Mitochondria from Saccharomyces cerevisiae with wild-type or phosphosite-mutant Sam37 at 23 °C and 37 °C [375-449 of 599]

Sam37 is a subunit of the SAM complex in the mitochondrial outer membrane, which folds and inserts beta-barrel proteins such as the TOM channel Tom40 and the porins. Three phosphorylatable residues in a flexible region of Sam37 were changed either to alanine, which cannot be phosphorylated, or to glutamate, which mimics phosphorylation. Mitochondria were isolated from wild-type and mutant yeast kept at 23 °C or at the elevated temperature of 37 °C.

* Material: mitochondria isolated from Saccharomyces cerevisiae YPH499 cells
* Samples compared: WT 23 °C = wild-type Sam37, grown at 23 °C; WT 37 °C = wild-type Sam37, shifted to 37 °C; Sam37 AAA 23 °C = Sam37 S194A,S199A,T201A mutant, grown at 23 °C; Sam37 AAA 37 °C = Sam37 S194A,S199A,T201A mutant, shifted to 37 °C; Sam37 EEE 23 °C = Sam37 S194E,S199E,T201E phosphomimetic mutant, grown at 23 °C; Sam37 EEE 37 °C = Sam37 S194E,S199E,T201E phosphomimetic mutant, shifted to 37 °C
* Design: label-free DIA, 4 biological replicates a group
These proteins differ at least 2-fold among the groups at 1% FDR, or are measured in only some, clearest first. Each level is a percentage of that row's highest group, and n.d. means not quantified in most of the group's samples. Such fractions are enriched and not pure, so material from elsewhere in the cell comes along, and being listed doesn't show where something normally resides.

Gene	Accession	Protein name	WT 23 °C	WT 37 °C	Sam37 AAA 23 °C	Sam37 AAA 37 °C	Sam37 EEE 23 °C	Sam37 EEE 37 °C
YMR074C	Q04773	Uncharacterized protein YMR074C	30	79	25	100	42	75
PAR32	Q12515	Protein PAR32	45	88	57	92	65	100
YBL036C	P38197	Pyridoxal phosphate homeostasis protein	37	100	48	96	44	90
YDL177C	Q12257	IMPACT family member YDL177C	45	100	39	87	37	55
BUD2	P33314	Inhibitory regulator protein BUD2/CLA2	100	55	84	47	82	44
YHR097C	P38809	Uncharacterized protein YHR097C	48	86	64	100	58	100
CDC12	P32468	Cell division control protein 12	42	61	49	81	58	100
YPL077C	Q02831	Uncharacterized protein YPL077C	100	52	82	46	86	48
CSF1	Q12150	Protein CSF1	100	53	88	41	86	58
SSP120	P39931	Protein SSP120	44	76	53	83	66	100
LIP1	Q03579	Ceramide synthase subunit LIP1	27	73	31	77	37	100
PRE1	P22141	Proteasome subunit beta type-4	42	76	49	83	52	100
PLB1	P39105	Lysophospholipase 1	43	85	39	89	40	100
CAB4	P53332	Phosphopantetheine adenylyltransferase	45	85	n.d.	100	31	99
PDR15	Q04182	ATP-dependent permease PDR15	52	100	48	87	50	80
IVY1	Q04934	Protein IVY1	37	94	33	100	43	91
PFA3	P42836	Palmitoyltransferase PFA3	100	27	88	35	100	37
SMT3	Q12306	Ubiquitin-like protein SMT3	39	100	40	93	33	76
ADO1	P47143	Adenosine kinase	51	99	58	100	49	90
SCD6	P45978	Protein SCD6	35	77	54	87	54	100
AEP2	P22136	ATPase expression protein 2, mitochondrial	100	65	91	60	81	50
YAR1	P46683	Ankyrin repeat-containing protein YAR1	42	100	49	94	56	76
YLR118C	Q12354	Acyl-protein thioesterase 1	100	90	98	78	84	42
LCL3	P53153	Probable endonuclease LCL3	100	71	94	63	85	48
CDC50	P25656	Phospholipid-transporting ATPase accessory subunit CDC50	87	38	100	44	100	54
PUP3	P25451	Proteasome subunit beta type-3	47	66	45	71	45	100
ANT1	Q06497	Peroxisomal adenine nucleotide transporter 1	51	34	100	41	79	41
YSP2	Q06681	Membrane-anchored lipid-binding protein YSP2	84	47	88	50	100	54
PUS4	P48567	tRNA pseudouridine synthase 4	58	100	52	83	49	47
YPL109C	Q02981	ABC1 family protein YPL109C, mitochondrial	100	81	98	67	84	42
CTA1	P15202	Peroxisomal catalase A	38	59	47	62	41	100
DUS1	P53759	tRNA-dihydrouridine(16/17) synthase [NAD(P)(+)]	51	100	44	82	48	47
RSM27	P53305	Small ribosomal subunit protein mS33	100	45	74	42	77	42
ATG26	Q06321	Sterol 3-beta-glucosyltransferase	66	96	40	93	50	100
TPS2	P31688	Trehalose-phosphatase	46	92	51	100	54	98
ATG39	Q06159	Autophagy-related protein 39	37	83	51	79	41	100
YPQ1	Q12010	Vacuolar lysine transporter YPQ1	74	48	100	35	93	43
UGP1	P32861	UTP--glucose-1-phosphate uridylyltransferase	50	90	53	100	52	98
ACT1	P60010	Actin	48	84	61	85	58	100
FPK1	P53739	Flippase kinase 1	51	75	42	87	46	100
YPT53	P36019	GTP-binding protein YPT53	62	100	44	91	56	92
CDC3	P32457	Cell division control protein 3	45	68	54	85	63	100
SEC1	P30619	Protein transport protein SEC1	43	89	51	93	63	100
PSP2	P50109	Protein PSP2	40	79	56	100	48	95
SIP3	P38717	Membrane-anchored lipid-binding protein SIP3	100	52	87	39	100	42
SIT1	P39980	Siderophore iron transporter 1	100	57	82	35	90	51
DRS2	P39524	Phospholipid-transporting ATPase DRS2	44	82	47	92	59	100
HEM3	P28789	Porphobilinogen deaminase	57	100	49	91	56	95
YGR130C	P53278	Uncharacterized protein YGR130C	100	42	84	43	77	64
ARC19	P33204	Actin-related protein 2/3 complex subunit 4	40	69	51	90	49	100
ISF1	P32488	Increasing suppression factor 1	43	83	38	72	43	100
RPS21A	P0C0V8	Small ribosomal subunit protein eS21A	50	95	44	86	69	100
YGL114W	P53134	Putative oligopeptide transporter YGL114W	71	41	100	36	82	42
RPS29B	P41058	Small ribosomal subunit protein uS14B	100	41	82	39	81	40
DPH5	P32469	Diphthine methyl ester synthase	47	94	62	100	48	97
TDA3	P38758	Putative oxidoreductase TDA3	48	94	54	100	55	99
AAT2	P23542	Aspartate aminotransferase, cytoplasmic	100	46	69	47	72	44
ISA1	Q07821	Iron-sulfur assembly protein 1	62	100	47	88	50	73
COX2	P00410	Cytochrome c oxidase subunit 2	49	100	49	92	43	87
SEI1	Q06058	Seipin	90	40	100	47	100	55
SPO73	P40031	Sporulation-specific protein 73	95	47	100	46	87	55
UFD1	P53044	Ubiquitin fusion degradation protein 1	51	86	49	93	54	100
CSA1	Q06616	CDC5 pindle pole body anchor protein 1	100	48	89	50	97	49
GOR1	P53839	Glyoxylate reductase 1	54	72	52	70	47	100
PRE6	P40303	Proteasome subunit alpha type-4	50	78	47	81	51	100
MRP10	O75012	Small ribosomal subunit protein mS37	100	46	75	43	75	39
VPS35	P34110	Vacuolar protein sorting-associated protein 35	66	100	46	93	55	92
RPN10	P38886	26S proteasome regulatory subunit RPN10	47	92	50	92	51	100
PRE5	P40302	Proteasome subunit alpha type-6	51	76	54	82	49	100
YEA6	P39953	Mitochondrial nicotinamide adenine dinucleotide transporter 2	100	65	98	56	85	47
SKG1	P36169	Suppressor of lethality of KEX2 GAS1 double null mutant protein 1	47	75	50	83	53	100
ITR1	P30605	Myo-inositol transporter 1	100	64	100	52	94	45
EMP46	Q12396	Protein EMP46	47	69	43	71	54	100
RCF1	Q03713	Respiratory supercomplex factor 1, mitochondrial	100	74	82	64	72	49
ADR1	P07248	Regulatory protein ADR1	32	84	38	94	43	100